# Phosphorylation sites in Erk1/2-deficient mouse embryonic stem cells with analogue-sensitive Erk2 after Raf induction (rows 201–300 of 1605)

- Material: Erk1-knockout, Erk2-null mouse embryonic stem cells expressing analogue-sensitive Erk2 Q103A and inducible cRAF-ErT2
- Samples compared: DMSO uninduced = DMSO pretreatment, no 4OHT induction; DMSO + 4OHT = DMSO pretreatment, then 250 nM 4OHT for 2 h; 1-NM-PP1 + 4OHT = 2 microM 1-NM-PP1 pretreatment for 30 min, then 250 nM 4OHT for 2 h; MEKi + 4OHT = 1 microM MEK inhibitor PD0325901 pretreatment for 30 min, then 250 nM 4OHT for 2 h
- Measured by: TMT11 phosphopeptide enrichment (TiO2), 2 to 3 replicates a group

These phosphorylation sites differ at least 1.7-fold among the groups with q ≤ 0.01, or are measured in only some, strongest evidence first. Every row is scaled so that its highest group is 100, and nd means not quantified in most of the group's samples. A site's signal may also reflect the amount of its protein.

- Ahnak S5553 (AHNAK nucleoprotein) [E9Q616]	DMSO uninduced = 32, DMSO + 4OHT = 100, 1-NM-PP1 + 4OHT = 57, MEKi + 4OHT = 27
- Raf1 S642 (RAF proto-oncogene serine/threonine-protein kinase) [Q99N57]	DMSO uninduced = 26, DMSO + 4OHT = 100, 1-NM-PP1 + 4OHT = 41, MEKi + 4OHT = 25
- Acaca S25 (Acetyl-CoA carboxylase 1) [Q5SWU9]	DMSO uninduced = 26, DMSO + 4OHT = 100, 1-NM-PP1 + 4OHT = 62, MEKi + 4OHT = 36
- Ahnak S5630 (AHNAK nucleoprotein) [E9Q616]	DMSO uninduced = 17, DMSO + 4OHT = 100, 1-NM-PP1 + 4OHT = 31, MEKi + 4OHT = 16
- Ankrd17 S222 (Ankyrin repeat domain-containing protein 17) [Q99NH0]	DMSO uninduced = 17, DMSO + 4OHT = 100, 1-NM-PP1 + 4OHT = 26, MEKi + 4OHT = 19
- Afdn S188 (Afadin) [Q9QZQ1]	DMSO uninduced = 61, DMSO + 4OHT = 100, 1-NM-PP1 + 4OHT = 41, MEKi + 4OHT = 16
- Gtf2f1 T384 (General transcription factor IIF subunit 1) [Q3THK3]	DMSO uninduced = 15, DMSO + 4OHT = 20, 1-NM-PP1 + 4OHT = 29, MEKi + 4OHT = 100
- Phf2 S893 (Lysine-specific demethylase PHF2) [Q9WTU0]	DMSO uninduced = 26, DMSO + 4OHT = 100, 1-NM-PP1 + 4OHT = 32, MEKi + 4OHT = 19
- Ubl7 S2 (Ubiquitin-like protein 7) [Q91W67]	DMSO uninduced = 28, DMSO + 4OHT = 100, 1-NM-PP1 + 4OHT = 32, MEKi + 4OHT = 28
- Mybbp1a T1190 (Myb-binding protein 1A) [Q7TPV4]	DMSO uninduced = 19, DMSO + 4OHT = 100, 1-NM-PP1 + 4OHT = 53, MEKi + 4OHT = 22
- Tjp2 S136 (Tight junction protein 2) [Q9Z0U1]	DMSO uninduced = 100, DMSO + 4OHT = 40, 1-NM-PP1 + 4OHT = 28, MEKi + 4OHT = 14
- Map1b S1391 (Microtubule-associated protein 1B) [P14873]	DMSO uninduced = 28, DMSO + 4OHT = 100, 1-NM-PP1 + 4OHT = 53, MEKi + 4OHT = 27
- Arhgap5 S1196 and/or S1203 (Rho GTPase-activating protein 5) [P97393]	DMSO uninduced = 25, DMSO + 4OHT = 100, 1-NM-PP1 + 4OHT = 31, MEKi + 4OHT = 23
- Adgre5 S816 (Adhesion G protein-coupled receptor E5) [Q9Z0M6]	DMSO uninduced = 23, DMSO + 4OHT = 100, 1-NM-PP1 + 4OHT = 27, MEKi + 4OHT = 18
- Fbxo30 S383 (F-box only protein 30) [Q8BJL1]	DMSO uninduced = 24, DMSO + 4OHT = 100, 1-NM-PP1 + 4OHT = 50, MEKi + 4OHT = 37
- Gtse1 S73 (G2 and S phase-expressed protein 1) [Q8R080]	DMSO uninduced = 30, DMSO + 4OHT = 100, 1-NM-PP1 + 4OHT = 35, MEKi + 4OHT = 29
- CPSF7 S423 (Cleavage and polyadenylation specificity factor subunit 7) [Q8N684]	DMSO uninduced = 100, DMSO + 4OHT = 67, 1-NM-PP1 + 4OHT = 47, MEKi + 4OHT = 17
- Zfyve16 S888 (Zinc finger FYVE domain-containing protein 16) [Q80U44]	DMSO uninduced = 29, DMSO + 4OHT = 100, 1-NM-PP1 + 4OHT = 41, MEKi + 4OHT = 26
- YME1L1 S220 (ATP-dependent zinc metalloprotease YME1L1) [Q96TA2]	DMSO uninduced = 35, DMSO + 4OHT = 100, 1-NM-PP1 + 4OHT = 32, MEKi + 4OHT = 19
- Nufip2 T628 (FMR1-interacting protein NUFIP2) [Q5F2E7]	DMSO uninduced = 16, DMSO + 4OHT = 100, 1-NM-PP1 + 4OHT = 32, MEKi + 4OHT = 30
- Washc4 S7 (WASH complex subunit 4) [Q3UMB9]	DMSO uninduced = 25, DMSO + 4OHT = 100, 1-NM-PP1 + 4OHT = 32, MEKi + 4OHT = 32
- DRP2 T144 (Dystrophin-related protein 2) [Q13474]	DMSO uninduced = 18, DMSO + 4OHT = 89, 1-NM-PP1 + 4OHT = 100, MEKi + 4OHT = 100
- Fam114a2 S119 (Protein FAM114A2) [Q8VE88]	DMSO uninduced = 29, DMSO + 4OHT = 100, 1-NM-PP1 + 4OHT = 41, MEKi + 4OHT = 29
- Cmtr1 T29 (Cap-specific mRNA (nucleoside-2'-O-)-methyltransferase 1) [Q9DBC3]	DMSO uninduced = 30, DMSO + 4OHT = 100, 1-NM-PP1 + 4OHT = 41, MEKi + 4OHT = 33
- Hnrnpf S104 (Heterogeneous nuclear ribonucleoprotein F) [Q9Z2X1]	DMSO uninduced = 27, DMSO + 4OHT = 100, 1-NM-PP1 + 4OHT = 29, MEKi + 4OHT = 28
- Srsf7 S252 (Serine/arginine-rich splicing factor 7) [Q8BL97]	DMSO uninduced = 100, DMSO + 4OHT = 42, 1-NM-PP1 + 4OHT = 25, MEKi + 4OHT = 12
- Mybbp1a T1191 (Myb-binding protein 1A) [Q7TPV4]	DMSO uninduced = 28, DMSO + 4OHT = 100, 1-NM-PP1 + 4OHT = 60, MEKi + 4OHT = 23
- ACLY S455 (ATP-citrate synthase) [P53396]	DMSO uninduced = 53, DMSO + 4OHT = 100, 1-NM-PP1 + 4OHT = 43, MEKi + 4OHT = 24
- Plec S4413 (Plectin) [Q9QXS1]	DMSO uninduced = 24, DMSO + 4OHT = 100, 1-NM-PP1 + 4OHT = 37, MEKi + 4OHT = 32
- Aspscr1 T278 (Tether containing UBX domain for GLUT4) [Q8VBT9]	DMSO uninduced = 30, DMSO + 4OHT = 100, 1-NM-PP1 + 4OHT = 37, MEKi + 4OHT = 27
- Cnot3 S297 (CCR4-NOT transcription complex subunit 3) [Q8K0V4]	DMSO uninduced = 18, DMSO + 4OHT = 100, 1-NM-PP1 + 4OHT = 23, MEKi + 4OHT = 19
- Ufl1 S789 (E3 UFM1-protein ligase 1) [Q8CCJ3]	DMSO uninduced = 70, DMSO + 4OHT = 100, 1-NM-PP1 + 4OHT = 57, MEKi + 4OHT = 20
- Afdn S1719 (Afadin) [Q9QZQ1]	DMSO uninduced = 33, DMSO + 4OHT = 100, 1-NM-PP1 + 4OHT = 32, MEKi + 4OHT = 28
- Eme1 S7 (Structure-specific endonuclease subunit EME1) [Q8BJW7]	DMSO uninduced = 33, DMSO + 4OHT = 100, 1-NM-PP1 + 4OHT = 53, MEKi + 4OHT = 29
- Gtse1 T71 (G2 and S phase-expressed protein 1) [Q8R080]	DMSO uninduced = 30, DMSO + 4OHT = 100, 1-NM-PP1 + 4OHT = 32, MEKi + 4OHT = 33
- Nopchap1 S66 (NOP protein chaperone 1) [Q9CX66]	DMSO uninduced = 31, DMSO + 4OHT = 100, 1-NM-PP1 + 4OHT = 35, MEKi + 4OHT = 28
- Bbx S242 (HMG box transcription factor BBX) [Q8VBW5]	DMSO uninduced = 41, DMSO + 4OHT = 100, 1-NM-PP1 + 4OHT = 52, MEKi + 4OHT = 28
- Zcchc8 S423 (Zinc finger CCHC domain-containing protein 8) [Q9CYA6]	DMSO uninduced = 41, DMSO + 4OHT = 100, 1-NM-PP1 + 4OHT = 28, MEKi + 4OHT = 14
- Eif3a S584 (Eukaryotic translation initiation factor 3 subunit A) [P23116]	DMSO uninduced = 45, DMSO + 4OHT = 100, 1-NM-PP1 + 4OHT = 44, MEKi + 4OHT = 22
- Znf704 T88 (Zinc finger protein 704) [Q9ERQ3]	DMSO uninduced = 14, DMSO + 4OHT = 50, 1-NM-PP1 + 4OHT = 48, MEKi + 4OHT = 100
- Akap12 S890 (A-kinase anchor protein 12) [Q9WTQ5]	DMSO uninduced = 30, DMSO + 4OHT = 100, 1-NM-PP1 + 4OHT = 44, MEKi + 4OHT = 32
- Reps1 S708 (RalBP1-associated Eps domain-containing protein 1) [O54916]	DMSO uninduced = 40, DMSO + 4OHT = 100, 1-NM-PP1 + 4OHT = 83, MEKi + 4OHT = 31
- Cdk11b S113 and/or S115 (Cyclin-dependent kinase 11B) [P24788]	DMSO uninduced = 100, DMSO + 4OHT = 88, 1-NM-PP1 + 4OHT = 36, MEKi + 4OHT = 18
- Slc12a6 S1029 (Solute carrier family 12 member 6) [Q924N4]	DMSO uninduced = 21, DMSO + 4OHT = 100, 1-NM-PP1 + 4OHT = 23, MEKi + 4OHT = 30
- Rtn4 S167 (Reticulon-4) [Q99P72]	DMSO uninduced = 34, DMSO + 4OHT = 100, 1-NM-PP1 + 4OHT = 39, MEKi + 4OHT = 28
- Ranbp2 S2330 (E3 SUMO-protein ligase RanBP2) [Q9ERU9]	DMSO uninduced = 100, DMSO + 4OHT = 29, 1-NM-PP1 + 4OHT = 64, MEKi + 4OHT = 83
- Pcm1 S386 (Pericentriolar material 1 protein) [Q9R0L6]	DMSO uninduced = 37, DMSO + 4OHT = 100, 1-NM-PP1 + 4OHT = 58, MEKi + 4OHT = 27
- R3hdm2 S393 (R3H domain-containing protein 2) [Q80TM6]	DMSO uninduced = 15, DMSO + 4OHT = 58, 1-NM-PP1 + 4OHT = 49, MEKi + 4OHT = 100
- Eif4b T420 (Eukaryotic translation initiation factor 4B) [Q8BGD9]	DMSO uninduced = 40, DMSO + 4OHT = 100, 1-NM-PP1 + 4OHT = 33, MEKi + 4OHT = 14
- Irf2bpl S644 (Probable E3 ubiquitin-protein ligase IRF2BPL) [Q8K3X4]	DMSO uninduced = 33, DMSO + 4OHT = 100, 1-NM-PP1 + 4OHT = 36, MEKi + 4OHT = 31
- Hspb8 S87 (Heat shock protein beta-8) [Q9JK92]	DMSO uninduced = 28, DMSO + 4OHT = 100, 1-NM-PP1 + 4OHT = 44, MEKi + 4OHT = 29
- CPSF7 S429 (Cleavage and polyadenylation specificity factor subunit 7) [Q8N684]	DMSO uninduced = 100, DMSO + 4OHT = 67, 1-NM-PP1 + 4OHT = 48, MEKi + 4OHT = 18
- Nab2 S171 (NGFI-A-binding protein 2) [Q61127]	DMSO uninduced = 31, DMSO + 4OHT = 100, 1-NM-PP1 + 4OHT = 31, MEKi + 4OHT = 28
- Ufl1 S462 (E3 UFM1-protein ligase 1) [Q8CCJ3]	DMSO uninduced = 100, DMSO + 4OHT = 44, 1-NM-PP1 + 4OHT = 25, MEKi + 4OHT = 16
- ARK2N S66 (Protein ARK2N) [Q96B23]	DMSO uninduced = 40, DMSO + 4OHT = 100, 1-NM-PP1 + 4OHT = 44, MEKi + 4OHT = 29
- Ubxn2b T59 (UBX domain-containing protein 2B) [Q0KL01]	DMSO uninduced = 46, DMSO + 4OHT = 100, 1-NM-PP1 + 4OHT = 44, MEKi + 4OHT = 29
- Gtse1 S493 (G2 and S phase-expressed protein 1) [Q8R080]	DMSO uninduced = 33, DMSO + 4OHT = 100, 1-NM-PP1 + 4OHT = 34, MEKi + 4OHT = 27
- YTHDF2 S4 (YTH domain-containing family protein 2) [Q9Y5A9]	DMSO uninduced = 28, DMSO + 4OHT = 100, 1-NM-PP1 + 4OHT = 47, MEKi + 4OHT = 35
- Atg2b S381 (Autophagy-related protein 2 homolog B) [Q80XK6]	DMSO uninduced = 21, DMSO + 4OHT = 100, 1-NM-PP1 + 4OHT = 36, MEKi + 4OHT = 25
- Ythdc1 S120 (YTH domain-containing protein 1) [E9Q5K9]	DMSO uninduced = 41, DMSO + 4OHT = 100, 1-NM-PP1 + 4OHT = 50, MEKi + 4OHT = 19
- Akap12 S892 (A-kinase anchor protein 12) [Q9WTQ5]	DMSO uninduced = 29, DMSO + 4OHT = 100, 1-NM-PP1 + 4OHT = 43, MEKi + 4OHT = 32
- Raf1 S289 (RAF proto-oncogene serine/threonine-protein kinase) [Q99N57]	DMSO uninduced = 34, DMSO + 4OHT = 100, 1-NM-PP1 + 4OHT = 48, MEKi + 4OHT = 29
- Lmtk2 S781 (Serine/threonine-protein kinase LMTK2) [Q3TYD6]	DMSO uninduced = 35, DMSO + 4OHT = 100, 1-NM-PP1 + 4OHT = 45, MEKi + 4OHT = 28
- Rif1 S1407 (Telomere-associated protein RIF1) [Q6PR54]	DMSO uninduced = 24, DMSO + 4OHT = 100, 1-NM-PP1 + 4OHT = 24, MEKi + 4OHT = 24
- Tp53bp1 S1631 (TP53-binding protein 1) [P70399]	DMSO uninduced = 35, DMSO + 4OHT = 100, 1-NM-PP1 + 4OHT = 37, MEKi + 4OHT = 33
- Zfc3h1 S356 (Zinc finger, C3H1-type containing) [B2RT41]	DMSO uninduced = 43, DMSO + 4OHT = 100, 1-NM-PP1 + 4OHT = 47, MEKi + 4OHT = 29
- Kif4 S802 (Chromosome-associated kinesin KIF4) [P33174]	DMSO uninduced = 38, DMSO + 4OHT = 100, 1-NM-PP1 + 4OHT = 39, MEKi + 4OHT = 33
- Knl1 S60 (Outer kinetochore KNL1 complex subunit KNL1) [Q66JQ7]	DMSO uninduced = 29, DMSO + 4OHT = 100, 1-NM-PP1 + 4OHT = 33, MEKi + 4OHT = 27
- YTHDF2 S5 (YTH domain-containing family protein 2) [Q9Y5A9]	DMSO uninduced = 28, DMSO + 4OHT = 100, 1-NM-PP1 + 4OHT = 47, MEKi + 4OHT = 36
- Ncapd2 S1320 (Condensin complex subunit 1) [Q8K2Z4]	DMSO uninduced = 35, DMSO + 4OHT = 100, 1-NM-PP1 + 4OHT = 59, MEKi + 4OHT = 33
- Cdca2 S207 (Cell division cycle-associated protein 2) [Q14B71]	DMSO uninduced = 26, DMSO + 4OHT = 100, 1-NM-PP1 + 4OHT = 60, MEKi + 4OHT = 25
- Cd2ap T236 (CD2-associated protein) [Q9JLQ0]	DMSO uninduced = 11, DMSO + 4OHT = 100, 1-NM-PP1 + 4OHT = 14, MEKi + 4OHT = 14
- MYCBP2 S3478 (E3 ubiquitin-protein ligase MYCBP2) [O75592]	DMSO uninduced = 35, DMSO + 4OHT = 100, 1-NM-PP1 + 4OHT = 38, MEKi + 4OHT = 29
- Chek1 S284 (Serine/threonine-protein kinase Chk1) [O35280]	DMSO uninduced = 43, DMSO + 4OHT = 100, 1-NM-PP1 + 4OHT = 39, MEKi + 4OHT = 30
- Irf2bpl S69 (Probable E3 ubiquitin-protein ligase IRF2BPL) [Q8K3X4]	DMSO uninduced = 38, DMSO + 4OHT = 100, 1-NM-PP1 + 4OHT = 32, MEKi + 4OHT = 30
- Flna S968 (Filamin-A) [Q8BTM8]	DMSO uninduced = 25, DMSO + 4OHT = 100, 1-NM-PP1 + 4OHT = 49, MEKi + 4OHT = 36
- Bclaf1 S122 (Bcl-2-associated transcription factor 1) [Q8K019]	DMSO uninduced = 100, DMSO + 4OHT = 34, 1-NM-PP1 + 4OHT = 33, MEKi + 4OHT = 18
- Gclm S59 (Glutamate--cysteine ligase regulatory subunit) [O09172]	DMSO uninduced = 41, DMSO + 4OHT = 100, 1-NM-PP1 + 4OHT = 43, MEKi + 4OHT = 28
- Aspm S373 (Abnormal spindle-like microcephaly-associated protein homolog) [Q8CJ27]	DMSO uninduced = 33, DMSO + 4OHT = 100, 1-NM-PP1 + 4OHT = 46, MEKi + 4OHT = 39
- Lrch2 S582 (Leucine-rich repeat and calponin homology domain-containing protein 2) [Q3UMG5]	DMSO uninduced = 54, DMSO + 4OHT = 100, 1-NM-PP1 + 4OHT = 56, MEKi + 4OHT = 18
- Raf1 S301 (RAF proto-oncogene serine/threonine-protein kinase) [Q99N57]	DMSO uninduced = 34, DMSO + 4OHT = 100, 1-NM-PP1 + 4OHT = 50, MEKi + 4OHT = 30
- Phf23 S398 (PHD finger protein 23) [Q8BSN5]	DMSO uninduced = 36, DMSO + 4OHT = 100, 1-NM-PP1 + 4OHT = 30, MEKi + 4OHT = 29
- Adam17 S822 (Disintegrin and metalloproteinase domain-containing protein 17) [Q9Z0F8]	DMSO uninduced = 35, DMSO + 4OHT = 100, 1-NM-PP1 + 4OHT = 41, MEKi + 4OHT = 13
- Brca1 S502 (Breast cancer type 1 susceptibility protein homolog) [P48754]	DMSO uninduced = 60, DMSO + 4OHT = 100, 1-NM-PP1 + 4OHT = 48, MEKi + 4OHT = 24
- Iws1 S666 (Protein IWS1 homolog) [Q8C1D8]	DMSO uninduced = 50, DMSO + 4OHT = 100, 1-NM-PP1 + 4OHT = 37, MEKi + 4OHT = 29
- Ctr9 S941 (RNA polymerase-associated protein CTR9 homolog) [Q62018]	DMSO uninduced = 100, DMSO + 4OHT = 74, 1-NM-PP1 + 4OHT = 33, MEKi + 4OHT = 16
- RPS6KB1 S441 (Ribosomal protein S6 kinase beta-1) [P23443]	DMSO uninduced = 20, DMSO + 4OHT = 100, 1-NM-PP1 + 4OHT = 33, MEKi + 4OHT = 22
- Rab11fip5 S541 (Rab11 family-interacting protein 5) [Q8R361]	DMSO uninduced = 30, DMSO + 4OHT = 100, 1-NM-PP1 + 4OHT = 42, MEKi + 4OHT = 21
- Eif4b S425 (Eukaryotic translation initiation factor 4B) [Q8BGD9]	DMSO uninduced = 48, DMSO + 4OHT = 100, 1-NM-PP1 + 4OHT = 41, MEKi + 4OHT = 16
- Zmynd8 S421 (Zinc finger, MYND-type containing 8) [A2A484]	DMSO uninduced = 32, DMSO + 4OHT = 100, 1-NM-PP1 + 4OHT = 28, MEKi + 4OHT = 27
- Fkbp15 S14 (FK506-binding protein 15) [Q6P9Q6]	DMSO uninduced = 33, DMSO + 4OHT = 100, 1-NM-PP1 + 4OHT = 42, MEKi + 4OHT = 36
- Rtn4 S165 (Reticulon-4) [Q99P72]	DMSO uninduced = 39, DMSO + 4OHT = 100, 1-NM-PP1 + 4OHT = 38, MEKi + 4OHT = 21
- Erbb2 S1108 (Receptor tyrosine-protein kinase erbB-2) [P70424]	DMSO uninduced = 30, DMSO + 4OHT = 100, 1-NM-PP1 + 4OHT = 37, MEKi + 4OHT = 38
- SF1 S302 (Splicing factor 1) [Q15637]	DMSO uninduced = 39, DMSO + 4OHT = 100, 1-NM-PP1 + 4OHT = 24, MEKi + 4OHT = 20
- Zmynd8 S429 (Zinc finger, MYND-type containing 8) [A2A484]	DMSO uninduced = 38, DMSO + 4OHT = 100, 1-NM-PP1 + 4OHT = 47, MEKi + 4OHT = 31
- Dlc1 S86 (Rho GTPase-activating protein 7) [Q9R0Z9]	DMSO uninduced = 67, DMSO + 4OHT = 81, 1-NM-PP1 + 4OHT = 100, MEKi + 4OHT = 24
- Ctr9 S943 (RNA polymerase-associated protein CTR9 homolog) [Q62018]	DMSO uninduced = 100, DMSO + 4OHT = 76, 1-NM-PP1 + 4OHT = 35, MEKi + 4OHT = 16
- Ranbp2 T1526 (E3 SUMO-protein ligase RanBP2) [Q9ERU9]	DMSO uninduced = 33, DMSO + 4OHT = 100, 1-NM-PP1 + 4OHT = 39, MEKi + 4OHT = 36
- Gtse1 T76 (G2 and S phase-expressed protein 1) [Q8R080]	DMSO uninduced = 28, DMSO + 4OHT = 100, 1-NM-PP1 + 4OHT = 35, MEKi + 4OHT = 37
- Raf1 S29 (RAF proto-oncogene serine/threonine-protein kinase) [Q99N57]	DMSO uninduced = 34, DMSO + 4OHT = 100, 1-NM-PP1 + 4OHT = 51, MEKi + 4OHT = 37